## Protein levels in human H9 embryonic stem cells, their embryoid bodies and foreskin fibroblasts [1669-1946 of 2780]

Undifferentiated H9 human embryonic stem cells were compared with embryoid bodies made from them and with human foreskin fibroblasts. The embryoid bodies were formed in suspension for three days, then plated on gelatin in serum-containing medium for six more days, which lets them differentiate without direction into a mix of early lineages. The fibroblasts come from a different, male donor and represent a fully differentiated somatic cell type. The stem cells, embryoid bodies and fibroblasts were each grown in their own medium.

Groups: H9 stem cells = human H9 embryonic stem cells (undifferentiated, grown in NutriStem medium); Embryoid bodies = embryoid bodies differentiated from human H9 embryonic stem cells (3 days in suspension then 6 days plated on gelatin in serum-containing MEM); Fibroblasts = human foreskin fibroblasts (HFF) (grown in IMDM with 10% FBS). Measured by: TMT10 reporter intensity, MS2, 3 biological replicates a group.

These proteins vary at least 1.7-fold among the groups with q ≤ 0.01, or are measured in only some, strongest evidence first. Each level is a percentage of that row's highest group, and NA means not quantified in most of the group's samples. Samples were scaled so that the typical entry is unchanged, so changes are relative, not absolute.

• HSDL1 [Q3SXM5] [H9 stem cells = 59, Embryoid bodies = 100, Fibroblasts = 51]
• MORF4L1 [Q9UBU8] [H9 stem cells = 100, Embryoid bodies = 71, Fibroblasts = 50]
• NSMCE4A [Q9NXX6] [H9 stem cells = 86, Embryoid bodies = 100, Fibroblasts = 45]
• DCAKD [Q8WVC6] [H9 stem cells = 48, Embryoid bodies = 64, Fibroblasts = 100]
• ALG3 [Q92685] [H9 stem cells = 54, Embryoid bodies = 49, Fibroblasts = 100]
• RTL1 [A6NKG5] [H9 stem cells = 41, Embryoid bodies = 100, Fibroblasts = 41]
• EFNB2 [P52799] [H9 stem cells = 41, Embryoid bodies = 100, Fibroblasts = 57]
• SAR1B [Q9Y6B6] [H9 stem cells = 53, Embryoid bodies = 51, Fibroblasts = 100]
• RMND5B [Q96G75] [H9 stem cells = 100, Embryoid bodies = 85, Fibroblasts = 50]
• KLHL4 [Q9C0H6] [H9 stem cells = 100, Embryoid bodies = 52, Fibroblasts = 52]
• CAMK1 [Q14012] [H9 stem cells = 51, Embryoid bodies = 83, Fibroblasts = 100]
• THAP11 [Q96EK4] [H9 stem cells = 100, Embryoid bodies = 90, Fibroblasts = 48]
• RAD54B [Q9Y620] [H9 stem cells = 69, Embryoid bodies = 50, Fibroblasts = 100]
• SEMA4D [Q92854] [H9 stem cells = 100, Embryoid bodies = 94, Fibroblasts = 51]
• BIRC5 [O15392] [H9 stem cells = 100, Embryoid bodies = 65, Fibroblasts = 45]
• NIBAN1 [Q9BZQ8] [H9 stem cells = 63, Embryoid bodies = 52, Fibroblasts = 100]
• NOL3 [O60936] [H9 stem cells = 44, Embryoid bodies = 43, Fibroblasts = 100]
• TMEM115 [Q12893] [H9 stem cells = 57, Embryoid bodies = 47, Fibroblasts = 100]
• BUB1 [O43683] [H9 stem cells = 100, Embryoid bodies = 52, Fibroblasts = 60]
• RAB19 [A4D1S5] [H9 stem cells = 100, Embryoid bodies = 63, Fibroblasts = 47]
• H2AZ2/H2AZ1 [Q71UI9] [H9 stem cells = 97, Embryoid bodies = 100, Fibroblasts = 52]
• DYNLT3 [P51808] [H9 stem cells = 46, Embryoid bodies = 52, Fibroblasts = 100]
• ZNFX1 [Q9P2E3] [H9 stem cells = 57, Embryoid bodies = 52, Fibroblasts = 100]
• KIF21B [O75037] [H9 stem cells = 100, Embryoid bodies = 63, Fibroblasts = 47]
• ITGAV [P06756] [H9 stem cells = 52, Embryoid bodies = 100, Fibroblasts = 94]
• KDELR1/KDELR2 [P24390] [H9 stem cells = 49, Embryoid bodies = 50, Fibroblasts = 100]
• PARVB [Q9HBI1] [H9 stem cells = 54, Embryoid bodies = 52, Fibroblasts = 100]
• TEDC2 [Q7L2K0] [H9 stem cells = 100, Embryoid bodies = 90, Fibroblasts = 42]
• CDC42EP1 [Q00587] [H9 stem cells = 48, Embryoid bodies = 63, Fibroblasts = 100]
• USP37 [Q86T82] [H9 stem cells = 100, Embryoid bodies = 69, Fibroblasts = 45]
• SRSF7 [Q16629] [H9 stem cells = 100, Embryoid bodies = 96, Fibroblasts = 53]
• VKORC1 [Q9BQB6] [H9 stem cells = 51, Embryoid bodies = 60, Fibroblasts = 100]
• SH3BP4 [Q9P0V3] [H9 stem cells = 54, Embryoid bodies = 52, Fibroblasts = 100]
• L2HGDH [Q9H9P8] [H9 stem cells = 90, Embryoid bodies = 100, Fibroblasts = 52]
• ENO2 [P09104] [H9 stem cells = 62, Embryoid bodies = 100, Fibroblasts = 52]
• PARP2 [Q9UGN5] [H9 stem cells = 100, Embryoid bodies = 88, Fibroblasts = 52]
• CRTC2 [Q53ET0] [H9 stem cells = 38, Embryoid bodies = 47, Fibroblasts = 100]
• PTMS [P20962] [H9 stem cells = 51, Embryoid bodies = 100, Fibroblasts = 64]
• METTL5 [Q9NRN9] [H9 stem cells = 100, Embryoid bodies = 67, Fibroblasts = 51]
• RBBP7 [Q16576] [H9 stem cells = 100, Embryoid bodies = 93, Fibroblasts = 52]
• MAPK1 [P28482] [H9 stem cells = 52, Embryoid bodies = 67, Fibroblasts = 100]
• GLMN [Q92990] [H9 stem cells = 100, Embryoid bodies = 80, Fibroblasts = 52]
• KCTD15 [Q96SI1] [H9 stem cells = 86, Embryoid bodies = 100, Fibroblasts = 45]
• RBM4 [Q9BWF3] [H9 stem cells = 100, Embryoid bodies = 83, Fibroblasts = 52]
• MTA3 [Q9BTC8] [H9 stem cells = 100, Embryoid bodies = 79, Fibroblasts = 52]
• FBXO9 [Q9UK97] [H9 stem cells = 58, Embryoid bodies = 49, Fibroblasts = 100]
• TCEANC2 [Q96MN5] [H9 stem cells = 100, Embryoid bodies = 71, Fibroblasts = 45]
• SSC5D [A1L4H1] [H9 stem cells = 42, Embryoid bodies = 47, Fibroblasts = 100]
• TSEN54 [Q7Z6J9] [H9 stem cells = 100, Embryoid bodies = 99, Fibroblasts = 52]
• SCAMP4 [Q969E2] [H9 stem cells = 47, Embryoid bodies = 85, Fibroblasts = 100]
• DCTN3 [O75935] [H9 stem cells = 51, Embryoid bodies = 65, Fibroblasts = 100]
• FAM136A [Q96C01] [H9 stem cells = 100, Embryoid bodies = 89, Fibroblasts = 50]
• BUB1B [O60566] [H9 stem cells = 100, Embryoid bodies = 67, Fibroblasts = 52]
• CASP6 [P55212] [H9 stem cells = 85, Embryoid bodies = 100, Fibroblasts = 51]
• LIMS3 [A0A0J9YXC7] [H9 stem cells = 49, Embryoid bodies = 51, Fibroblasts = 100]
• CTH [P32929] [H9 stem cells = 96, Embryoid bodies = 100, Fibroblasts = 50]
• PAICS [P22234] [H9 stem cells = 100, Embryoid bodies = 95, Fibroblasts = 53]
• ACTR3 [P61158] [H9 stem cells = 53, Embryoid bodies = 55, Fibroblasts = 100]
• C1RL [Q9NZP8] [H9 stem cells = 100, Embryoid bodies = 57, Fibroblasts = 44]
• PGM2L1 [Q6PCE3] [H9 stem cells = 100, Embryoid bodies = 91, Fibroblasts = 52]
• LPCAT3 [Q6P1A2] [H9 stem cells = 100, Embryoid bodies = 72, Fibroblasts = 51]
• TMED3 [Q9Y3Q3] [H9 stem cells = 65, Embryoid bodies = 47, Fibroblasts = 100]
• YY1 [P25490] [H9 stem cells = 94, Embryoid bodies = 100, Fibroblasts = 51]
• BPTF [Q12830] [H9 stem cells = 100, Embryoid bodies = 83, Fibroblasts = 52]
• PRELID1 [Q9Y255] [H9 stem cells = 100, Embryoid bodies = 49, Fibroblasts = 52]
• FAM168A [Q92567] [H9 stem cells = 42, Embryoid bodies = 56, Fibroblasts = 100]
• ABRACL [Q9P1F3] [H9 stem cells = 97, Embryoid bodies = 100, Fibroblasts = 48]
• ASF1B [Q9NVP2] [H9 stem cells = 100, Embryoid bodies = 68, Fibroblasts = 47]
• LAYN [Q6UX15] [H9 stem cells = 46, Embryoid bodies = 50, Fibroblasts = 100]
• RAB11FIP1 [Q6WKZ4] [H9 stem cells = 79, Embryoid bodies = 100, Fibroblasts = 52]
• ANP32E [Q9BTT0] [H9 stem cells = 76, Embryoid bodies = 100, Fibroblasts = 47]
• CRELD2 [Q6UXH1] [H9 stem cells = 50, Embryoid bodies = 47, Fibroblasts = 100]
• H7C417 – CRAL-TRIO domain-containing protein [H9 stem cells = 47, Embryoid bodies = 52, Fibroblasts = 100]
• POGZ [Q7Z3K3] [H9 stem cells = 86, Embryoid bodies = 100, Fibroblasts = 52]
• DGLUCY [Q7Z3D6] [H9 stem cells = 50, Embryoid bodies = 100, Fibroblasts = 75]
• SELENOM [Q8WWX9] [H9 stem cells = 46, Embryoid bodies = 55, Fibroblasts = 100]
• SLAIN2 [Q9P270] [H9 stem cells = 53, Embryoid bodies = 56, Fibroblasts = 100]
• DCUN1D5 [Q9BTE7] [H9 stem cells = 100, Embryoid bodies = 66, Fibroblasts = 52]
• SHROOM2 [Q13796] [H9 stem cells = 81, Embryoid bodies = 100, Fibroblasts = 52]
• LIMS1 [P48059] [H9 stem cells = 45, Embryoid bodies = 57, Fibroblasts = 100]
• RHBDF1 [Q96CC6] [H9 stem cells = 49, Embryoid bodies = 57, Fibroblasts = 100]
• IFI35 [P80217] [H9 stem cells = 45, Embryoid bodies = 65, Fibroblasts = 100]
• SORT1 [Q99523] [H9 stem cells = 100, Embryoid bodies = 84, Fibroblasts = 51]
• LUC7L [Q9NQ29] [H9 stem cells = 100, Embryoid bodies = 90, Fibroblasts = 51]
• ACTA2 [P62736] [H9 stem cells = 34, Embryoid bodies = 66, Fibroblasts = 100]
• HMGCR [P04035] [H9 stem cells = 100, Embryoid bodies = 66, Fibroblasts = 52]
• MIS18BP1 [Q6P0N0] [H9 stem cells = 100, Embryoid bodies = 66, Fibroblasts = 52]
• MLH1 [P40692] [H9 stem cells = 100, Embryoid bodies = 88, Fibroblasts = 50]
• STOML1 [Q9UBI4] [H9 stem cells = 42, Embryoid bodies = 47, Fibroblasts = 100]
• FGD5 [Q6ZNL6] [H9 stem cells = 100, Embryoid bodies = 47, Fibroblasts = 37]
• SMAD3 [P84022] [H9 stem cells = 41, Embryoid bodies = 100, Fibroblasts = 98]
• IREB2 [P48200] [H9 stem cells = 52, Embryoid bodies = 82, Fibroblasts = 100]
• LOXL1 [Q08397] [H9 stem cells = 51, Embryoid bodies = 100, Fibroblasts = 82]
• FADS1 [A0A0A0MR51] [H9 stem cells = 100, Embryoid bodies = 79, Fibroblasts = 52]
• RABAC1 [Q9UI14] [H9 stem cells = 78, Embryoid bodies = 52, Fibroblasts = 100]
• PABPN1 [Q86U42] [H9 stem cells = 89, Embryoid bodies = 100, Fibroblasts = 53]
• YEATS4 [O95619] [H9 stem cells = 100, Embryoid bodies = 97, Fibroblasts = 53]
• MVB12B [Q9H7P6] [H9 stem cells = 47, Embryoid bodies = 100, Fibroblasts = 53]
• STAT2 [P52630] [H9 stem cells = 53, Embryoid bodies = 61, Fibroblasts = 100]
• PITPNM2 [Q9BZ72] [H9 stem cells = 100, Embryoid bodies = 68, Fibroblasts = 42]
• DSE [Q9UL01] [H9 stem cells = 60, Embryoid bodies = 52, Fibroblasts = 100]
• POLD1 [P28340] [H9 stem cells = 95, Embryoid bodies = 100, Fibroblasts = 53]
• PSAT1 [Q9Y617] [H9 stem cells = 100, Embryoid bodies = 85, Fibroblasts = 52]
• TMED7 [Q9Y3B3] [H9 stem cells = 53, Embryoid bodies = 59, Fibroblasts = 100]
• SEC62 [Q99442] [H9 stem cells = 51, Embryoid bodies = 57, Fibroblasts = 100]
• CYCS [P99999] [H9 stem cells = 100, Embryoid bodies = 65, Fibroblasts = 48]
• NECTIN1 [Q15223] [H9 stem cells = 100, Embryoid bodies = 95, Fibroblasts = 53]
• MAPKBP1 [O60336] [H9 stem cells = 45, Embryoid bodies = 53, Fibroblasts = 100]
• APPBP2 [Q92624] [H9 stem cells = 43, Embryoid bodies = 55, Fibroblasts = 100]
• BPGM [P07738] [H9 stem cells = 51, Embryoid bodies = 78, Fibroblasts = 100]
• MOSPD2 [Q8NHP6] [H9 stem cells = 52, Embryoid bodies = 64, Fibroblasts = 100]
• ZBTB14 [O43829] [H9 stem cells = 78, Embryoid bodies = 100, Fibroblasts = 51]
• CDC42BPA [Q5VT25] [H9 stem cells = 53, Embryoid bodies = 53, Fibroblasts = 100]
• RAI1 [Q7Z5J4] [H9 stem cells = 52, Embryoid bodies = 100, Fibroblasts = 84]
• ACAD8 [Q9UKU7] [H9 stem cells = 100, Embryoid bodies = 90, Fibroblasts = 53]
• ATP9A [O75110] [H9 stem cells = 48, Embryoid bodies = 68, Fibroblasts = 100]
• ACTR1B [P42025] [H9 stem cells = 53, Embryoid bodies = 79, Fibroblasts = 100]
• KDM1A [O60341] [H9 stem cells = 92, Embryoid bodies = 100, Fibroblasts = 53]
• SIN3A [Q96ST3] [H9 stem cells = 91, Embryoid bodies = 100, Fibroblasts = 53]
• EPB41L3 [A8K968] [H9 stem cells = 52, Embryoid bodies = 75, Fibroblasts = 100]
• CCNDBP1 [O95273] [H9 stem cells = 59, Embryoid bodies = 45, Fibroblasts = 100]
• SMARCD3 [Q6STE5] [H9 stem cells = 51, Embryoid bodies = 90, Fibroblasts = 100]
• SAAL1 [Q96ER3] [H9 stem cells = 100, Embryoid bodies = 86, Fibroblasts = 52]
• ATP5MJ [P56378] [H9 stem cells = 99, Embryoid bodies = 100, Fibroblasts = 47]
• HTATSF1 [O43719] [H9 stem cells = 82, Embryoid bodies = 100, Fibroblasts = 52]
• TMEM43 [Q9BTV4] [H9 stem cells = 50, Embryoid bodies = 57, Fibroblasts = 100]
• CENPVL3/CENPVL2/CENPVL1 [A0A0U1RRI6] [H9 stem cells = 100, Embryoid bodies = 99, Fibroblasts = 43]
• ANP32B [Q92688] [H9 stem cells = 52, Embryoid bodies = 100, Fibroblasts = 73]
• ATP1A3 [P13637] [H9 stem cells = 100, Embryoid bodies = 43, Fibroblasts = 45]
• LRBA [P50851] [H9 stem cells = 100, Embryoid bodies = 92, Fibroblasts = 53]
• ZNF423 [Q2M1K9] [H9 stem cells = 84, Embryoid bodies = 100, Fibroblasts = 53]
• AKAP12 [Q02952] [H9 stem cells = 73, Embryoid bodies = 100, Fibroblasts = 53]
• CADPS [Q9ULU8] [H9 stem cells = 75, Embryoid bodies = 100, Fibroblasts = 49]
• GUK1 [B1ANH0] [H9 stem cells = 47, Embryoid bodies = 58, Fibroblasts = 100]
• PALS2 [Q9NZW5] [H9 stem cells = 100, Embryoid bodies = 68, Fibroblasts = 52]
• CTDSPL2 [Q05D32] [H9 stem cells = 80, Embryoid bodies = 100, Fibroblasts = 53]
• TMA7/TMA7B [Q9Y2S6] [H9 stem cells = 100, Embryoid bodies = 75, Fibroblasts = 50]
• ASAH1 [Q13510] [H9 stem cells = 53, Embryoid bodies = 100, Fibroblasts = 84]
• MELK [Q14680] [H9 stem cells = 100, Embryoid bodies = 73, Fibroblasts = 52]
• CENPM [Q9NSP4] [H9 stem cells = 76, Embryoid bodies = 100, Fibroblasts = 44]
• TMED9 [Q9BVK6] [H9 stem cells = 57, Embryoid bodies = 52, Fibroblasts = 100]
• CBFA2T2 [O43439] [H9 stem cells = 100, Embryoid bodies = 61, Fibroblasts = 46]
• MAVS [Q7Z434] [H9 stem cells = 53, Embryoid bodies = 59, Fibroblasts = 100]
• YIF1B [Q5BJH7] [H9 stem cells = 53, Embryoid bodies = 62, Fibroblasts = 100]
• SPP1 [P10451] [H9 stem cells = 45, Embryoid bodies = 100, Fibroblasts = 50]
• FAM222B [Q8WU58] [H9 stem cells = 100, Embryoid bodies = 57, Fibroblasts = 47]
• DHTKD1 [Q96HY7] [H9 stem cells = 91, Embryoid bodies = 100, Fibroblasts = 53]
• MTSS2 [Q765P7] [H9 stem cells = 47, Embryoid bodies = 53, Fibroblasts = 100]
• POFUT1 [Q9H488] [H9 stem cells = 51, Embryoid bodies = 65, Fibroblasts = 100]
• SAE1 [Q9UBE0] [H9 stem cells = 83, Embryoid bodies = 100, Fibroblasts = 53]
• CISD1 [Q9NZ45] [H9 stem cells = 100, Embryoid bodies = 98, Fibroblasts = 54]
• IQGAP2 [Q13576] [H9 stem cells = 100, Embryoid bodies = 78, Fibroblasts = 53]
• DHRS13 [Q6UX07] [H9 stem cells = 83, Embryoid bodies = 100, Fibroblasts = 45]
• ITFG1 [Q8TB96] [H9 stem cells = 49, Embryoid bodies = 60, Fibroblasts = 100]
• ORC4 [O43929] [H9 stem cells = 100, Embryoid bodies = 81, Fibroblasts = 52]
• SMARCAD1 [Q9H4L7] [H9 stem cells = 100, Embryoid bodies = 83, Fibroblasts = 53]
• FST [P19883] [H9 stem cells = 51, Embryoid bodies = 98, Fibroblasts = 100]
• PLEKHO2 [Q8TD55] [H9 stem cells = 54, Embryoid bodies = 55, Fibroblasts = 100]
• PABIR2 [Q7Z309] [H9 stem cells = 41, Embryoid bodies = 49, Fibroblasts = 100]
• PRKAR2A [P13861] [H9 stem cells = 53, Embryoid bodies = 71, Fibroblasts = 100]
• SGSH [P51688] [H9 stem cells = 49, Embryoid bodies = 86, Fibroblasts = 100]
• FKBP5 [Q13451] [H9 stem cells = 100, Embryoid bodies = 100, Fibroblasts = 54]
• CAMK1D [Q8IU85] [H9 stem cells = 49, Embryoid bodies = 100, Fibroblasts = 43]
• HSD11B2 [P80365] [H9 stem cells = 100, Embryoid bodies = 43, Fibroblasts = 54]
• NELL2 [Q99435] [H9 stem cells = 54, Embryoid bodies = 100, Fibroblasts = 53]
• KIF4A [O95239] [H9 stem cells = 100, Embryoid bodies = 87, Fibroblasts = 53]
• RPS6KA3 [P51812] [H9 stem cells = 53, Embryoid bodies = 100, Fibroblasts = 91]
• GLOD4 [F6TLX2] [H9 stem cells = 65, Embryoid bodies = 100, Fibroblasts = 53]
• HEPH [Q9BQS7] [H9 stem cells = 57, Embryoid bodies = 100, Fibroblasts = 54]
• SMS [P52788] [H9 stem cells = 100, Embryoid bodies = 81, Fibroblasts = 53]
• ELAPOR2 [A8MWY0] [H9 stem cells = 55, Embryoid bodies = 100, Fibroblasts = 44]
• CDKN2AIPNL [Q96HQ2] [H9 stem cells = 100, Embryoid bodies = 59, Fibroblasts = 46]
• MGAT4B [Q9UQ53] [H9 stem cells = 59, Embryoid bodies = 50, Fibroblasts = 100]
• ACACA [Q13085] [H9 stem cells = 100, Embryoid bodies = 71, Fibroblasts = 53]
• SLC30A1 [Q9Y6M5] [H9 stem cells = 66, Embryoid bodies = 51, Fibroblasts = 100]
• ANK3 [Q12955] [H9 stem cells = 100, Embryoid bodies = 97, Fibroblasts = 54]
• ZNF268 [Q14587] [H9 stem cells = 45, Embryoid bodies = 52, Fibroblasts = 100]
• PGM3 [O95394] [H9 stem cells = 54, Embryoid bodies = 58, Fibroblasts = 100]
• NAGA [P17050] [H9 stem cells = 49, Embryoid bodies = 95, Fibroblasts = 100]
• CAPZA1 [P52907] [H9 stem cells = 53, Embryoid bodies = 65, Fibroblasts = 100]
• LSM2 [Q9Y333] [H9 stem cells = 86, Embryoid bodies = 100, Fibroblasts = 52]
• MAP1LC3A [Q9H492] [H9 stem cells = 48, Embryoid bodies = 73, Fibroblasts = 100]
• KIF1A [Q12756] [H9 stem cells = 100, Embryoid bodies = 71, Fibroblasts = 53]
• RAB3C [Q96E17] [H9 stem cells = 47, Embryoid bodies = 59, Fibroblasts = 100]
• PTPRG [P23470] [H9 stem cells = 54, Embryoid bodies = 56, Fibroblasts = 100]
• PLAT [P00750] [H9 stem cells = 47, Embryoid bodies = 46, Fibroblasts = 100]
• ZNF217 [O75362] [H9 stem cells = 100, Embryoid bodies = 61, Fibroblasts = 53]
• PBK [Q96KB5] [H9 stem cells = 53, Embryoid bodies = 75, Fibroblasts = 100]
• PLXND1 [Q9Y4D7] [H9 stem cells = 46, Embryoid bodies = 69, Fibroblasts = 100]
• TRIM25 [Q14258] [H9 stem cells = 54, Embryoid bodies = 56, Fibroblasts = 100]
• SORBS1 [Q9BX66] [H9 stem cells = 100, Embryoid bodies = 74, Fibroblasts = 52]
• CALM3/CALM2/CALM1 [P0DP25] [H9 stem cells = 82, Embryoid bodies = 100, Fibroblasts = 44]
• OSGEPL1 [Q9H4B0] [H9 stem cells = 92, Embryoid bodies = 100, Fibroblasts = 51]
• LIMK2 [P53671] [H9 stem cells = 100, Embryoid bodies = 90, Fibroblasts = 54]
• CNTNAP1 [P78357] [H9 stem cells = 44, Embryoid bodies = 54, Fibroblasts = 100]
• PHF23 [Q9BUL5] [H9 stem cells = 100, Embryoid bodies = 100, Fibroblasts = 53]
• YIPF4 [Q9BSR8] [H9 stem cells = 52, Embryoid bodies = 49, Fibroblasts = 100]
• ZCCHC3 [Q9NUD5] [H9 stem cells = 93, Embryoid bodies = 100, Fibroblasts = 54]
• PRIM2 [P49643] [H9 stem cells = 100, Embryoid bodies = 83, Fibroblasts = 53]
• SUV39H1 [O43463] [H9 stem cells = 100, Embryoid bodies = 60, Fibroblasts = 42]
• CDCA5 [Q96FF9] [H9 stem cells = 100, Embryoid bodies = 67, Fibroblasts = 49]
• SMC3 [Q9UQE7] [H9 stem cells = 95, Embryoid bodies = 100, Fibroblasts = 54]
• RFLNB [Q8N5W9] [H9 stem cells = 56, Embryoid bodies = 51, Fibroblasts = 100]
• TAPBP [O15533] [H9 stem cells = 39, Embryoid bodies = 38, Fibroblasts = 100]
• TVP23B/TVP23C [Q9NYZ1] [H9 stem cells = 48, Embryoid bodies = 53, Fibroblasts = 100]
• AMT [P48728] [H9 stem cells = 90, Embryoid bodies = 100, Fibroblasts = 52]
• COMMD10 [Q9Y6G5] [H9 stem cells = 53, Embryoid bodies = 66, Fibroblasts = 100]
• HIC2 [Q96JB3] [H9 stem cells = 96, Embryoid bodies = 100, Fibroblasts = 49]
• NBR1 [Q14596] [H9 stem cells = 50, Embryoid bodies = 52, Fibroblasts = 100]
• ARHGDIB [P52566] [H9 stem cells = 53, Embryoid bodies = 100, Fibroblasts = 42]
• TRIM4 [Q9C037] [H9 stem cells = 36, Embryoid bodies = 43, Fibroblasts = 100]
• SGCB [Q16585] [H9 stem cells = 54, Embryoid bodies = 57, Fibroblasts = 100]
• ZC3H11A [O75152] [H9 stem cells = 93, Embryoid bodies = 100, Fibroblasts = 53]
• DHRS4 [Q9BTZ2] [H9 stem cells = 56, Embryoid bodies = 54, Fibroblasts = 100]
• TTK [P33981] [H9 stem cells = 100, Embryoid bodies = 60, Fibroblasts = 54]
• ARHGEF17 [Q96PE2] [H9 stem cells = 48, Embryoid bodies = 59, Fibroblasts = 100]
• QTRT2 [Q9H974] [H9 stem cells = 100, Embryoid bodies = 90, Fibroblasts = 54]
• SEMA6A [Q9H2E6] [H9 stem cells = 95, Embryoid bodies = 100, Fibroblasts = 54]
• SAP30BP [Q9UHR5] [H9 stem cells = 100, Embryoid bodies = 93, Fibroblasts = 54]
• P3H1 [Q32P28] [H9 stem cells = 55, Embryoid bodies = 55, Fibroblasts = 100]
• PGAM2 [P15259] [H9 stem cells = 43, Embryoid bodies = 100, Fibroblasts = 42]
• SEC11C [Q9BY50] [H9 stem cells = 51, Embryoid bodies = 61, Fibroblasts = 100]
• ADGRL2 [O95490] [H9 stem cells = 100, Embryoid bodies = 100, Fibroblasts = 52]
• ATP6V1B1 [P15313] [H9 stem cells = 46, Embryoid bodies = 100, Fibroblasts = 70]
• PHC1 [P78364] [H9 stem cells = 100, Embryoid bodies = 70, Fibroblasts = 53]
• DBNL [Q9UJU6] [H9 stem cells = 54, Embryoid bodies = 59, Fibroblasts = 100]
• EPHA2 [P29317] [H9 stem cells = 53, Embryoid bodies = 79, Fibroblasts = 100]
• UBXN6 [Q9BZV1] [H9 stem cells = 55, Embryoid bodies = 55, Fibroblasts = 100]
• KDM3A [Q9Y4C1] [H9 stem cells = 59, Embryoid bodies = 100, Fibroblasts = 54]
• BCAR1 [P56945] [H9 stem cells = 54, Embryoid bodies = 57, Fibroblasts = 100]
• DSG2 [Q14126] [H9 stem cells = 100, Embryoid bodies = 84, Fibroblasts = 53]
• SLC27A2 [O14975] [H9 stem cells = 100, Embryoid bodies = 69, Fibroblasts = 49]
• ACTR2 [P61160] [H9 stem cells = 52, Embryoid bodies = 51, Fibroblasts = 100]
• CA12 [O43570] [H9 stem cells = 48, Embryoid bodies = 43, Fibroblasts = 100]
• LLGL2 [Q6P1M3] [H9 stem cells = 100, Embryoid bodies = 90, Fibroblasts = 54]
• SSR4 [P51571] [H9 stem cells = 61, Embryoid bodies = 54, Fibroblasts = 100]
• CBS [P35520] [H9 stem cells = 100, Embryoid bodies = 82, Fibroblasts = 54]
• ATP6V0D1 [P61421] [H9 stem cells = 58, Embryoid bodies = 54, Fibroblasts = 100]
• CHMP3 [Q9Y3E7] [H9 stem cells = 50, Embryoid bodies = 58, Fibroblasts = 100]
• LDHA [P00338] [H9 stem cells = 45, Embryoid bodies = 63, Fibroblasts = 100]
• CARD10 [Q9BWT7] [H9 stem cells = 43, Embryoid bodies = 44, Fibroblasts = 100]
• SPG21 [Q9NZD8] [H9 stem cells = 54, Embryoid bodies = 66, Fibroblasts = 100]
• LRCH1 [Q9Y2L9] [H9 stem cells = 49, Embryoid bodies = 54, Fibroblasts = 100]
• COMMD1 [Q8N668] [H9 stem cells = 54, Embryoid bodies = 59, Fibroblasts = 100]
• TCP11L1 [Q9NUJ3] [H9 stem cells = 54, Embryoid bodies = 58, Fibroblasts = 100]
• WDR1 [O75083] [H9 stem cells = 57, Embryoid bodies = 55, Fibroblasts = 100]
• CLSTN1 [O94985] [H9 stem cells = 54, Embryoid bodies = 100, Fibroblasts = 61]
• NABP2 [Q9BQ15] [H9 stem cells = 100, Embryoid bodies = 86, Fibroblasts = 52]
• ACTR1A [P61163] [H9 stem cells = 54, Embryoid bodies = 64, Fibroblasts = 100]
• ILDR2 [Q71H61] [H9 stem cells = 47, Embryoid bodies = 47, Fibroblasts = 100]
• UBE2C [O00762] [H9 stem cells = 100, Embryoid bodies = 68, Fibroblasts = 50]
• HSPD1 [P10809] [H9 stem cells = 100, Embryoid bodies = 80, Fibroblasts = 54]
• RHOA [P61586] [H9 stem cells = 57, Embryoid bodies = 55, Fibroblasts = 100]
• ARAP3 [Q8WWN8] [H9 stem cells = 99, Embryoid bodies = 100, Fibroblasts = 55]
• CDH4 [P55283] [H9 stem cells = 46, Embryoid bodies = 100, Fibroblasts = 81]
• CLIP2 [Q9UDT6] [H9 stem cells = 54, Embryoid bodies = 67, Fibroblasts = 100]
• MCM5 [P33992] [H9 stem cells = 100, Embryoid bodies = 83, Fibroblasts = 54]
• RAB12 [Q6IQ22] [H9 stem cells = 54, Embryoid bodies = 64, Fibroblasts = 100]
• ARL8A [Q96BM9] [H9 stem cells = 53, Embryoid bodies = 60, Fibroblasts = 100]
• ST6GAL1 [P15907] [H9 stem cells = 100, Embryoid bodies = 71, Fibroblasts = 51]
• DDX5 [P17844] [H9 stem cells = 100, Embryoid bodies = 72, Fibroblasts = 54]
• CAPN1 [P07384] [H9 stem cells = 56, Embryoid bodies = 55, Fibroblasts = 100]
• POLD2 [P49005] [H9 stem cells = 89, Embryoid bodies = 100, Fibroblasts = 54]
• IVNS1ABP [Q9Y6Y0] [H9 stem cells = 84, Embryoid bodies = 100, Fibroblasts = 48]
• ESYT2 [A0FGR8] [H9 stem cells = 54, Embryoid bodies = 63, Fibroblasts = 100]
• GPT2 [Q8TD30] [H9 stem cells = 100, Embryoid bodies = 65, Fibroblasts = 54]
• COG5 [Q9UP83] [H9 stem cells = 54, Embryoid bodies = 64, Fibroblasts = 100]
• DMD [P11532] [H9 stem cells = 57, Embryoid bodies = 100, Fibroblasts = 55]
• CHST10 [O43529] [H9 stem cells = 100, Embryoid bodies = 78, Fibroblasts = 44]
• PRKAR1B [P31321] [H9 stem cells = 100, Embryoid bodies = 54, Fibroblasts = 89]
• FAR1 [Q8WVX9] [H9 stem cells = 100, Embryoid bodies = 54, Fibroblasts = 68]
• TMEM47 [Q9BQJ4] [H9 stem cells = 56, Embryoid bodies = 50, Fibroblasts = 100]
• REEP3 [Q6NUK4] [H9 stem cells = 53, Embryoid bodies = 76, Fibroblasts = 100]
• ENY2 [Q9NPA8] [H9 stem cells = 100, Embryoid bodies = 78, Fibroblasts = 45]
• LHPP [Q9H008] [H9 stem cells = 59, Embryoid bodies = 100, Fibroblasts = 52]
• CRBN [Q96SW2] [H9 stem cells = 58, Embryoid bodies = 100, Fibroblasts = 52]
• PLA2G4A [P47712] [H9 stem cells = 34, Embryoid bodies = 52, Fibroblasts = 100]
• ZNF638 [Q14966] [H9 stem cells = 97, Embryoid bodies = 100, Fibroblasts = 55]